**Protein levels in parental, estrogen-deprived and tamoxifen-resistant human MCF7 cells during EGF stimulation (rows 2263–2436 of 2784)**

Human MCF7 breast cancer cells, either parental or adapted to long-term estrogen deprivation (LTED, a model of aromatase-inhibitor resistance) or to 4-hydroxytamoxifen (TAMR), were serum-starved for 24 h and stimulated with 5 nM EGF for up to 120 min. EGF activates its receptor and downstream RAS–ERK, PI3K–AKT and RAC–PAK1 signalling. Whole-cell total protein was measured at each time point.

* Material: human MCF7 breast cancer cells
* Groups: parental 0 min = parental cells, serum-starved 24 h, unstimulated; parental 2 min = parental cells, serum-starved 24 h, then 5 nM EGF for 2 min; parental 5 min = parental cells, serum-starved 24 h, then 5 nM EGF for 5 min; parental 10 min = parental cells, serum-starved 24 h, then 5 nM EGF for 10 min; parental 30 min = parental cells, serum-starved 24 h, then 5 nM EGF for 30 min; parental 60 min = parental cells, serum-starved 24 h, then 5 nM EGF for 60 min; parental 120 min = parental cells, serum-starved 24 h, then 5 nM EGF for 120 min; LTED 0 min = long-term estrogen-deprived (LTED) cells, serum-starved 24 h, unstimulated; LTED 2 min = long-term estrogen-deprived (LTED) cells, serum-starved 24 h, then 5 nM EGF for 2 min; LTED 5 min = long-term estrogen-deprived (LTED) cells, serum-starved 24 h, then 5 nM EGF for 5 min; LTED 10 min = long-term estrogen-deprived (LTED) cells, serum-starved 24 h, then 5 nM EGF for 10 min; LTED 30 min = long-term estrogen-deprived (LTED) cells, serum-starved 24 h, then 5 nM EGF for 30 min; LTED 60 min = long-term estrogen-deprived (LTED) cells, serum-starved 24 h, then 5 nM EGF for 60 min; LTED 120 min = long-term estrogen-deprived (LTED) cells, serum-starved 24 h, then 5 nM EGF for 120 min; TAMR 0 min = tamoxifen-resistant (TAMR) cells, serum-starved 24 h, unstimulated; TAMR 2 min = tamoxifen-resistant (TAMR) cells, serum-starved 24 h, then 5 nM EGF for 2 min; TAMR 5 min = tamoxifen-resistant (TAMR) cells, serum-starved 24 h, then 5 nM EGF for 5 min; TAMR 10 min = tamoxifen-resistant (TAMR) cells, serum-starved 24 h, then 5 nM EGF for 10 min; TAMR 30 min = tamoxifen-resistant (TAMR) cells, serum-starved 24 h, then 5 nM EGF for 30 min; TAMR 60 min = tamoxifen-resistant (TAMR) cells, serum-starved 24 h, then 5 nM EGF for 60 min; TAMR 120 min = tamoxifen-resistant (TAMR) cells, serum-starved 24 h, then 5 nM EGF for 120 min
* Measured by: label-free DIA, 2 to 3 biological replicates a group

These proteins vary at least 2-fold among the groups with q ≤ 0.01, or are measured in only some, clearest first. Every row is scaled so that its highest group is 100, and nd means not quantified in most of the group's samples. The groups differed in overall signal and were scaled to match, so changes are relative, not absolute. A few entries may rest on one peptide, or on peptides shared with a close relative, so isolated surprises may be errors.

gene_name,protein_name,parental 0 min,parental 2 min,parental 5 min,parental 10 min,parental 30 min,parental 60 min,parental 120 min,LTED 0 min,LTED 2 min,LTED 5 min,LTED 10 min,LTED 30 min,LTED 60 min,LTED 120 min,TAMR 0 min,TAMR 2 min,TAMR 5 min,TAMR 10 min,TAMR 30 min,TAMR 60 min,TAMR 120 min
NAT9,Alpha/beta-tubulin-N-acetyltransferase 9,nd,45,nd,30,41,62,40,67,88,100,68,71,80,84,nd,nd,38,nd,nd,nd,nd
POTEKP,Putative beta-actin-like protein 3,28,24,20,23,21,23,15,66,100,71,39,nd,41,29,58,57,55,72,51,77,64
FADS3,Fatty acid desaturase 3,84,93,96,88,100,89,89,nd,nd,23,nd,nd,42,nd,nd,nd,nd,nd,nd,nd,nd
RAC3,Ras-related C3 botulinum toxin substrate 3,72,83,73,70,71,69,67,46,51,56,54,49,51,56,96,76,85,93,100,89,86
OSBPL5,Oxysterol-binding protein-related protein 5,88,95,95,93,89,100,91,57,67,74,73,74,71,72,45,44,33,37,41,54,47
UBE2J2,Ubiquitin-conjugating enzyme E2 J2,66,59,66,54,55,63,60,63,81,87,89,100,92,88,47,46,nd,42,53,46,50
FAM117A,Protein FAM117A,88,83,87,82,91,86,83,66,54,52,100,81,91,97,45,44,45,51,50,nd,51
TRAPPC4,Trafficking protein particle complex subunit 4,68,65,69,64,69,68,81,87,90,87,93,100,98,79,52,48,48,51,50,50,50
MAGI3,"Membrane-associated guanylate kinase, WW and PDZ domain-containing protein 3",72,77,75,75,77,82,78,52,52,51,57,43,53,50,85,86,85,92,95,100,95
TECPR2,Tectonin beta-propeller repeat-containing protein 2,71,73,72,77,74,74,75,88,87,97,100,86,83,90,52,59,47,62,63,60,58
NRCAM,Neuronal cell adhesion molecule,47,48,50,52,43,55,52,54,100,65,72,63,66,61,nd,47,nd,76,38,nd,55
SIDT2,SID1 transmembrane family member 2,75,62,63,79,70,67,67,79,100,84,84,83,88,72,46,55,42,54,59,59,51
NAGPA,N-acetylglucosamine-1-phosphodiester alpha-N-acetylglucosaminidase,79,86,82,72,81,86,100,58,nd,46,47,39,47,nd,66,78,66,70,71,71,67
MSI1,RNA-binding protein Musashi homolog 1,nd,31,nd,23,17,20,26,57,100,73,49,73,68,50,nd,nd,nd,nd,nd,nd,nd
ING3,Inhibitor of growth protein 3,88,91,94,100,97,77,97,58,57,65,63,63,64,73,60,61,66,61,49,50,59
MTMR10,Myotubularin-related protein 10,60,45,54,45,65,51,41,67,93,100,95,78,95,92,56,59,43,52,49,70,59
TMEM94,Transmembrane protein 94,88,93,79,84,99,78,100,45,47,49,37,41,43,34,48,47,56,42,38,34,46
PSRC1,Proline/serine-rich coiled-coil protein 1,97,92,100,86,93,82,71,34,40,50,48,35,36,49,83,81,49,70,65,38,65
C2orf69,Mitochondrial protein C2orf69,75,74,81,81,68,70,87,39,57,48,51,67,52,51,95,83,95,100,96,97,95
AUH,"Methylglutaconyl-CoA hydratase, mitochondrial",62,57,61,58,57,62,60,47,63,60,53,71,64,57,94,100,76,89,86,89,90
WLS,Protein wntless homolog,25,21,30,24,29,30,28,37,nd,48,33,nd,29,30,68,92,100,79,83,78,80
PRR14L,Protein PRR14L,91,97,94,82,89,89,100,57,68,87,85,83,92,87,50,44,67,48,54,40,56
PGR,Progesterone receptor,32,36,36,39,39,38,44,nd,nd,nd,nd,nd,nd,nd,nd,33,nd,nd,100,nd,nd
CLK2,Dual specificity protein kinase CLK2,100,71,94,81,70,85,72,nd,nd,35,35,nd,41,55,61,71,68,64,72,74,51
MFGE8,Lactadherin,90,80,76,93,93,100,91,37,52,53,43,41,54,76,nd,nd,nd,nd,nd,nd,nd
USP25,Ubiquitin carboxyl-terminal hydrolase 25,57,52,45,36,47,51,44,90,92,97,86,91,100,96,nd,39,41,52,55,nd,52
NMRK1,Nicotinamide riboside kinase 1,83,84,97,100,100,89,95,66,63,71,72,72,74,65,45,47,44,54,52,63,61
CCDC137,Coiled-coil domain-containing protein 137,81,95,91,100,96,90,98,70,73,72,82,69,84,86,59,56,63,56,50,46,53
TUBA1C,Tubulin alpha-1C chain,46,50,43,49,54,50,49,100,92,85,86,89,88,89,59,65,59,66,61,80,68
STARD5,StAR-related lipid transfer protein 5,100,89,92,86,95,100,90,42,46,42,37,34,46,37,nd,nd,nd,19,nd,nd,nd
DLGAP5,Disks large-associated protein 5,70,77,60,61,69,66,65,89,92,94,91,92,100,99,65,54,40,57,54,51,48
GPAT4,Glycerol-3-phosphate acyltransferase 4,57,58,60,54,57,56,62,100,81,82,74,83,82,76,49,49,65,53,52,45,51
ATP13A3,Polyamine-transporting ATPase 13A3,100,98,90,84,89,98,98,61,52,57,54,55,52,55,56,64,65,63,61,42,55
GIGYF1,GRB10-interacting GYF protein 1,58,45,69,53,47,55,59,99,98,95,95,96,100,91,56,71,47,52,54,49,42
TEX30,Testis-expressed protein 30,66,59,65,68,50,62,64,54,68,95,83,87,100,97,49,66,49,52,43,31,50
NRM,Nurim,71,65,76,66,65,65,63,61,52,56,53,54,52,48,89,99,100,98,99,85,91
EPC1,Enhancer of polycomb homolog 1,97,94,88,100,92,81,88,48,51,52,56,57,55,62,67,74,69,70,75,50,62
SUOX,"Sulfite oxidase, mitochondrial",62,56,56,56,60,53,49,93,100,85,85,85,83,91,60,69,69,58,60,64,63
PTDSS1,Phosphatidylserine synthase 1,68,66,65,54,59,55,54,65,59,64,54,62,56,47,83,100,92,98,87,71,93
GTPBP2,GTP-binding protein 2,42,38,41,42,47,38,46,100,68,68,69,66,69,67,78,60,62,72,67,69,67
R3HCC1L,Coiled-coil domain-containing protein R3HCC1L,60,64,60,51,61,58,47,100,64,81,75,87,84,91,60,45,46,37,43,48,45
SDHD,"Succinate dehydrogenase [ubiquinone] cytochrome b small subunit, mitochondrial",100,84,79,87,87,72,92,40,54,41,37,48,44,51,80,80,88,86,83,75,68
MBD1,Methyl-CpG-binding domain protein 1,84,86,79,85,79,76,81,42,58,39,45,43,41,45,78,82,100,78,70,71,77
EIF5A,Eukaryotic translation initiation factor 5A-1,53,47,62,47,60,62,49,42,41,42,28,40,40,32,84,88,88,90,90,98,100
PSEN1,Presenilin-1,64,64,49,60,56,52,58,74,100,66,66,79,78,88,32,41,54,40,42,40,40
SECISBP2,Selenocysteine insertion sequence-binding protein 2,60,64,63,62,58,57,62,100,70,68,61,65,61,72,47,41,50,39,43,39,44
SNAP47,Synaptosomal-associated protein 47,83,80,90,100,100,83,99,91,85,100,83,81,74,80,42,61,66,61,64,55,61
FAM89A,Protein FAM89A,23,nd,nd,nd,nd,20,nd,48,60,60,100,59,48,45,nd,nd,nd,nd,nd,nd,18
ISCA1,"Iron-sulfur cluster assembly 1 homolog, mitochondrial",76,82,88,84,89,78,82,60,58,57,54,48,56,56,89,93,100,82,83,88,94
CDK19,Cyclin-dependent kinase 19,61,57,60,69,58,66,67,100,95,100,88,97,85,91,46,46,54,49,51,54,53
CPNE3,Copine-3,29,36,42,49,44,51,52,54,42,47,48,41,46,30,98,73,59,68,66,100,54
PCGF1,Polycomb group RING finger protein 1,38,46,52,46,40,57,49,31,66,86,73,62,72,85,85,93,92,75,85,84,100
FBXO28,F-box only protein 28,64,75,72,71,78,69,73,80,99,99,97,100,98,95,47,54,57,51,52,52,63
LDAF1,Lipid droplet assembly factor 1,42,38,39,30,32,36,31,nd,nd,nd,nd,nd,nd,nd,100,80,39,53,64,57,59
PEX16,Peroxisomal membrane protein PEX16,87,98,100,80,81,70,91,57,50,56,44,57,51,48,52,65,59,59,53,48,58
NOP10,H/ACA ribonucleoprotein complex subunit 3,47,50,49,46,41,42,41,70,68,75,74,78,71,74,93,100,85,87,71,74,83
IRX2,Iroquois-class homeodomain protein IRX-2,100,72,84,78,78,85,93,nd,nd,nd,nd,nd,nd,31,54,48,50,49,54,55,58
CLSPN,Claspin,48,72,36,65,58,41,60,79,85,79,98,77,62,100,52,43,38,71,31,39,60
TXNDC15,Thioredoxin domain-containing protein 15,94,94,100,90,93,92,95,60,76,79,78,73,75,73,45,47,76,60,61,46,57
AKR1C1,Aldo-keto reductase family 1 member C1,nd,nd,nd,nd,nd,nd,nd,nd,nd,nd,nd,nd,nd,nd,60,67,82,74,45,100,56
FLNC,Filamin-C,42,34,29,nd,48,42,42,nd,64,nd,83,17,nd,24,57,nd,71,85,nd,100,96
FREM2,FRAS1-related extracellular matrix protein 2,95,96,96,100,90,98,96,60,57,57,61,64,57,49,67,53,58,64,72,66,67
IQSEC2,IQ motif and SEC7 domain-containing protein 2,36,40,42,38,31,38,35,63,64,48,74,100,92,74,43,49,61,39,45,39,42
ENPP4,Bis(5'-adenosyl)-triphosphatase ENPP4,62,52,57,65,54,58,47,82,91,75,80,70,88,91,90,94,100,78,83,79,81
ANKRD34A,Ankyrin repeat domain-containing protein 34A,67,68,64,53,50,60,57,nd,nd,38,44,36,47,42,92,84,93,79,80,81,100
TBCK,TBC domain-containing protein kinase-like protein,78,79,64,83,75,67,89,88,87,95,86,100,91,90,59,44,65,53,54,47,54
MFSD6,Major facilitator superfamily domain-containing protein 6,62,72,67,68,67,67,71,38,44,47,44,57,57,55,87,86,100,96,90,87,90
TAB3,TGF-beta-activated kinase 1 and MAP3K7-binding protein 3,96,94,100,76,92,91,94,32,40,85,72,77,69,65,59,61,69,65,48,nd,42
ELMO2,Engulfment and cell motility protein 2,87,84,97,87,90,83,77,44,88,97,93,93,91,100,61,64,73,42,64,33,55
KIF20B,Kinesin-like protein KIF20B,70,75,73,76,71,69,77,83,100,83,89,86,83,95,54,53,46,54,55,54,43
IFT52,Intraflagellar transport protein 52 homolog,88,75,78,79,81,100,85,59,34,55,85,95,88,82,55,58,63,nd,28,nd,59
DERL2,Derlin-2,96,100,99,75,79,79,83,42,nd,24,28,70,nd,73,81,91,53,100,94,78,85
MICOS13,MICOS complex subunit MIC13,51,53,53,51,46,55,47,87,82,78,88,93,79,86,64,96,100,87,97,79,83
PMS1,PMS1 protein homolog 1,100,93,93,93,86,100,86,79,89,97,91,98,93,97,60,48,64,53,53,45,56
TRAF7,E3 ubiquitin-protein ligase TRAF7,53,63,46,46,54,56,55,81,70,80,88,100,70,76,41,47,51,47,51,50,47
PTPRS,Receptor-type tyrosine-protein phosphatase S,100,95,96,87,98,98,100,44,44,38,50,56,43,63,48,47,52,50,53,56,46
SIPA1L2,Signal-induced proliferation-associated 1-like protein 2,nd,29,22,nd,30,25,22,48,37,34,45,38,35,34,100,nd,nd,nd,nd,nd,nd
PHLDB1,Pleckstrin homology-like domain family B member 1,87,98,87,89,93,86,96,100,42,56,51,64,72,68,nd,61,nd,nd,65,65,58
JPT1,Jupiter microtubule associated homolog 1,100,87,90,91,85,96,95,47,44,49,49,50,53,54,87,72,62,56,62,47,70
ERCC8,DNA excision repair protein ERCC-8,81,70,65,65,69,78,66,51,58,49,49,47,59,51,92,89,69,93,100,80,85
PLCH1,"1-phosphatidylinositol 4,5-bisphosphate phosphodiesterase eta-1",57,52,61,55,51,59,48,88,97,100,99,98,90,96,75,72,83,75,82,75,81
TCEAL1,Transcription elongation factor A protein-like 1,54,52,57,50,51,45,54,100,98,94,94,90,95,96,64,57,100,61,63,61,68
TYK2,Non-receptor tyrosine-protein kinase TYK2,78,90,87,86,91,96,100,72,68,84,68,77,72,70,49,44,58,53,53,50,51
MTMR4,"Phosphatidylinositol-3,5-bisphosphate 3-phosphatase MTMR4",90,84,95,93,100,92,89,57,65,75,60,76,71,84,35,nd,58,34,58,nd,50
FUT11,GDP-fucose protein O-fucosyltransferase 4,89,90,100,80,91,85,95,75,70,67,74,78,77,76,42,53,62,59,53,35,52
EFNB1,Ephrin-B1,84,100,71,78,89,67,76,82,16,81,59,74,67,55,59,44,48,58,35,54,51
KHDC4,KH homology domain-containing protein 4,69,69,68,66,63,67,66,58,56,55,49,49,53,51,89,89,85,91,87,100,89
CABS1,Calcium-binding and spermatid-specific protein 1,nd,20,nd,21,16,nd,nd,nd,nd,nd,100,81,nd,nd,nd,nd,nd,nd,nd,nd,nd
GPR180,Integral membrane protein GPR180,54,54,62,57,56,54,62,48,53,55,49,55,51,51,89,100,95,88,95,95,89
SH2D3A,SH2 domain-containing protein 3A,38,35,37,31,nd,40,nd,100,65,88,62,87,76,55,74,63,nd,56,71,nd,70
TTC31,Tetratricopeptide repeat protein 31,84,93,100,94,68,64,81,28,nd,24,32,21,33,49,nd,nd,nd,nd,nd,nd,nd
VGF,Neurosecretory protein VGF,nd,nd,nd,nd,nd,nd,nd,75,68,73,100,66,94,74,nd,27,nd,nd,nd,nd,nd
METTL17,"Ribosome assembly protein METTL17, mitochondrial",91,90,96,100,97,99,93,45,55,54,50,56,57,50,60,66,53,60,67,67,62
ENGASE,Cytosolic endo-beta-N-acetylglucosaminidase,76,72,74,80,72,74,72,54,49,60,54,58,54,50,85,100,92,92,94,86,98
MCUB,"Calcium uniporter regulatory subunit MCUb, mitochondrial",64,53,61,64,60,63,59,71,70,59,59,46,65,60,89,95,92,90,78,100,78
COL12A1,Collagen alpha-1(XII) chain,51,60,42,42,53,47,62,75,70,73,88,97,95,100,69,64,39,46,67,39,47
RNFT1,E3 ubiquitin-protein ligase RNFT1,85,100,91,79,91,94,86,59,48,79,62,59,61,61,nd,27,nd,nd,23,nd,nd
IDUA,Alpha-L-iduronidase,55,42,57,48,47,54,56,97,80,100,87,79,85,88,24,36,nd,33,nd,40,32
SIK3,Serine/threonine-protein kinase SIK3,64,92,79,95,100,77,76,33,nd,39,41,38,42,59,29,43,31,56,nd,nd,nd
CHML,Rab proteins geranylgeranyltransferase component A 2,60,58,51,45,65,57,63,86,92,92,100,94,99,92,75,73,72,75,73,86,67
FBXO11,F-box only protein 11,80,93,88,97,100,99,94,92,51,79,87,84,84,88,38,59,64,48,48,66,54
C19orf12,Protein C19orf12,39,50,47,37,52,51,57,50,17,48,48,26,100,85,nd,67,71,71,72,64,78
THSD4,Thrombospondin type-1 domain-containing protein 4,91,100,100,63,70,62,75,nd,nd,27,nd,nd,nd,nd,nd,nd,nd,nd,nd,nd,nd
H1-3,Histone H1.3,67,49,55,45,53,56,46,95,88,82,79,92,100,83,83,100,89,79,85,87,79
C6orf47,Uncharacterized protein C6orf47,65,66,54,44,59,58,60,70,85,87,75,71,82,80,90,100,89,87,93,84,91
HSD17B11,Estradiol 17-beta-dehydrogenase 11,38,35,37,35,31,44,46,63,53,82,78,75,100,99,nd,28,54,nd,40,nd,31
UGT8,2-hydroxyacylsphingosine 1-beta-galactosyltransferase,64,60,61,64,74,60,47,100,73,89,80,83,83,80,45,46,32,47,47,32,35
ABITRAM,Protein Abitram,74,67,66,70,65,66,73,100,61,82,79,83,82,66,56,44,52,52,44,48,51
ARHGEF11,Rho guanine nucleotide exchange factor 11,77,73,76,70,69,77,76,80,91,100,89,93,88,86,49,52,59,58,55,48,57
KIF11,Kinesin-like protein KIF11,79,79,79,81,82,83,88,96,95,95,100,90,95,97,73,68,50,75,71,72,71
TCEAL3,Transcription elongation factor A protein-like 3,38,40,35,33,41,36,39,58,57,76,54,80,64,46,93,100,99,89,62,72,66
STYX,Serine/threonine/tyrosine-interacting protein,81,84,91,88,93,82,91,81,96,100,87,96,97,86,47,54,52,56,53,52,48
PHACTR2,Phosphatase and actin regulator 2,59,50,64,48,65,64,61,75,66,70,68,64,69,65,100,84,80,96,85,92,89
TTC21B,Tetratricopeptide repeat protein 21B,90,83,87,82,95,89,100,87,74,87,92,95,84,93,50,66,60,49,65,53,70
UTP15,U3 small nucleolar RNA-associated protein 15 homolog,97,89,92,85,75,71,67,62,56,55,49,48,40,41,100,90,81,70,64,57,57
PCMTD2,Protein-L-isoaspartate O-methyltransferase domain-containing protein 2,86,73,78,77,90,83,82,80,100,95,95,98,99,94,49,43,54,40,43,42,43
KANSL1,KAT8 regulatory NSL complex subunit 1,70,69,66,66,63,65,62,69,100,78,76,75,75,84,38,38,58,nd,nd,nd,47
PRR11,Proline-rich protein 11,66,66,67,64,66,71,63,42,50,42,41,47,46,42,82,100,80,91,88,89,88
NIFK,MKI67 FHA domain-interacting nucleolar phosphoprotein,67,56,56,61,49,44,49,77,74,68,63,62,52,52,100,98,89,77,69,67,55
RBM41,RNA-binding protein 41,72,80,92,81,80,95,42,66,27,57,69,71,62,68,68,76,86,90,97,100,88
IGFBP4,Insulin-like growth factor-binding protein 4,52,54,50,48,46,44,53,91,49,86,97,89,80,100,nd,nd,nd,nd,nd,nd,nd
CMTM4,CKLF-like MARVEL transmembrane domain-containing protein 4,30,40,40,30,30,29,29,35,32,54,39,48,37,45,59,100,90,86,77,42,92
OPA3,Optic atrophy 3 protein,41,43,42,43,40,43,43,100,53,47,39,45,47,45,62,62,63,57,55,55,53
SUFU,Suppressor of fused homolog,73,58,75,64,100,64,53,33,23,39,nd,36,69,58,92,nd,40,52,nd,65,nd
PKP1,Plakophilin-1,83,96,100,98,99,89,76,nd,nd,29,nd,nd,nd,nd,nd,nd,nd,nd,nd,nd,nd
TYW1,S-adenosyl-L-methionine-dependent tRNA 4-demethylwyosine synthase TYW1,80,88,100,82,78,76,76,61,nd,34,23,nd,66,49,85,67,51,71,49,65,55
SHROOM2,Protein Shroom2,47,39,50,43,44,56,44,60,100,81,64,86,75,83,62,56,nd,47,43,nd,nd
TVP23B,Golgi apparatus membrane protein TVP23 homolog B,55,50,44,54,58,59,60,34,63,83,49,61,58,72,81,75,100,93,68,91,69
ZDHHC3,Palmitoyltransferase ZDHHC3,54,58,52,54,50,59,47,56,46,64,61,71,63,61,87,94,100,88,99,96,76
RTN3,Reticulon-3,65,49,63,61,56,56,67,94,89,89,70,90,76,68,83,94,93,100,84,96,87
RAD51AP1,RAD51-associated protein 1,79,86,73,75,78,80,87,100,88,98,84,81,89,98,69,44,35,48,58,nd,51
SURF6,Surfeit locus protein 6,84,88,72,85,72,55,77,31,52,31,34,29,22,27,56,59,100,70,61,63,79
SLX4IP,Protein SLX4IP,68,81,82,78,80,65,86,80,70,98,90,92,84,100,55,54,66,46,41,29,47
MSX2,Homeobox protein MSX-2,82,71,96,100,95,98,99,25,35,47,51,71,74,78,44,35,42,39,nd,42,nd
DYNLL2,"Dynein light chain 2, cytoplasmic",54,53,28,36,39,33,35,55,57,55,62,60,57,82,100,57,49,47,61,68,62
SH3BP5,SH3 domain-binding protein 5,83,80,96,92,87,76,100,72,76,83,79,81,80,94,27,30,47,30,38,30,37
CRACR2A,EF-hand calcium-binding domain-containing protein 4B,54,52,57,54,56,45,44,nd,nd,nd,nd,nd,nd,nd,86,80,100,85,90,92,85
SLC25A44,Solute carrier family 25 member 44,45,40,52,63,44,53,58,83,75,77,96,83,80,72,86,93,94,84,100,64,92
CAMK1,Calcium/calmodulin-dependent protein kinase type 1,41,45,49,46,44,47,51,43,74,68,58,78,50,53,88,95,82,94,91,68,100
YAF2,YY1-associated factor 2,73,75,75,82,69,71,83,45,51,48,57,48,49,57,89,100,96,95,78,92,86
SLC29A1,Equilibrative nucleoside transporter 1,81,80,79,72,77,83,87,49,49,49,52,55,51,53,83,93,99,96,100,94,94
MARF1,Meiosis regulator and mRNA stability factor 1,86,71,79,84,65,81,81,89,94,100,87,94,89,81,55,57,67,47,67,47,55
TNPO3,Transportin-3,92,89,93,90,94,92,100,74,71,82,77,84,79,67,49,68,63,72,73,64,74
COBLL1,Cordon-bleu protein-like 1,54,60,62,56,56,49,58,68,64,61,63,63,59,61,94,96,90,95,88,93,100
ING1,Inhibitor of growth protein 1,45,53,50,55,51,53,56,93,100,87,92,97,100,93,65,71,73,75,76,80,72
LPGAT1,Acyl-CoA:lysophosphatidylglycerol acyltransferase 1,57,51,54,54,45,47,56,58,54,49,45,60,65,45,93,91,100,84,81,84,89
DNAL1,Dynein axonemal light chain 1,48,54,44,48,55,45,41,54,99,100,98,94,96,81,49,42,51,55,58,53,56
SLC6A9,Sodium- and chloride-dependent glycine transporter 1,45,47,47,53,42,43,40,59,58,69,62,61,68,60,84,80,94,76,78,100,84
BNIP3L,BCL2/adenovirus E1B 19 kDa protein-interacting protein 3-like,39,62,64,35,24,53,32,59,27,100,45,48,44,nd,63,62,90,60,59,55,54
RNF216,E3 ubiquitin-protein ligase RNF216,100,89,87,79,85,69,85,nd,nd,19,28,80,35,nd,nd,nd,nd,nd,nd,nd,56
TK1,"Thymidine kinase, cytosolic",68,66,67,73,75,85,84,85,89,89,100,88,87,96,52,62,38,69,58,66,60
RAB29,Ras-related protein Rab-7L1,90,100,85,86,86,85,93,99,57,53,56,68,56,49,72,70,77,62,58,72,61
PLEKHO2,Pleckstrin homology domain-containing family O member 2,73,88,68,100,75,74,nd,65,65,69,54,65,78,67,nd,44,nd,50,nd,30,nd
CCDC32,Coiled-coil domain-containing protein 32,54,41,50,49,50,53,52,64,87,96,91,100,91,89,68,45,72,45,60,51,61
ZBTB40,Zinc finger and BTB domain-containing protein 40,85,85,80,100,90,86,89,49,36,64,60,68,61,58,55,62,99,58,62,55,64
RAP1GAP,Rap1 GTPase-activating protein 1,52,47,48,50,58,67,61,58,74,64,93,86,88,100,42,37,39,57,55,37,51
ARL13B,ADP-ribosylation factor-like protein 13B,61,62,70,63,68,75,81,81,45,87,94,71,92,100,33,49,nd,38,51,nd,45
LRCH3,DISP complex protein LRCH3,95,90,87,100,89,88,86,95,80,89,82,75,86,84,49,58,60,54,61,32,54
PLD2,Phospholipase D2,100,99,99,89,84,95,93,40,52,61,61,63,64,64,93,82,99,96,96,79,87
UNC13B,Protein unc-13 homolog B,57,51,53,64,53,58,45,79,98,99,87,100,97,96,76,67,77,72,78,80,77
CENPN,Centromere protein N,33,30,30,30,26,29,36,100,84,40,36,41,42,44,22,28,38,23,26,nd,25
CUEDC2,CUE domain-containing protein 2,87,66,88,81,75,82,85,100,86,87,87,94,93,90,43,45,64,47,42,42,41
MARCKSL1,MARCKS-related protein,86,80,76,73,83,66,73,89,100,78,93,91,78,94,68,49,54,47,45,51,46
SLC43A2,Large neutral amino acids transporter small subunit 4,38,40,33,30,38,30,30,67,79,84,66,100,73,70,52,57,65,55,41,57,51
PON2,Serum paraoxonase/arylesterase 2,98,95,96,95,100,95,93,77,64,60,65,59,63,61,52,59,50,51,50,59,56
MEF2D,Myocyte-specific enhancer factor 2D,85,94,91,100,98,90,90,49,58,69,50,58,64,75,70,58,63,53,64,61,60
PNPLA8,Calcium-independent phospholipase A2-gamma,61,54,61,72,53,65,57,89,87,88,90,100,90,88,71,61,63,64,72,48,49
PUM3,Pumilio homolog 3,77,77,78,77,73,70,58,68,65,64,60,61,61,49,85,100,98,77,79,70,63
ITPKB,Inositol-trisphosphate 3-kinase B,34,25,nd,32,60,nd,34,56,62,97,87,90,100,91,54,31,53,36,59,32,35
MAPKAPK5,MAP kinase-activated protein kinase 5,60,51,55,57,nd,51,56,83,57,98,100,47,84,89,33,73,nd,nd,71,73,69
SLIT2,Slit homolog 2 protein,77,94,100,77,96,68,96,74,79,76,20,42,74,97,nd,56,54,47,40,62,nd
SARAF,Store-operated calcium entry-associated regulatory factor,79,85,72,63,78,83,76,23,100,74,70,73,77,59,37,34,45,44,38,35,39
SIRT7,NAD-dependent protein deacetylase sirtuin-7,84,90,100,95,99,85,88,nd,nd,nd,nd,nd,19,nd,79,67,73,82,82,84,63
ITGB4,Integrin beta-4,50,48,46,54,49,47,53,92,86,88,88,86,90,100,45,46,49,45,59,47,48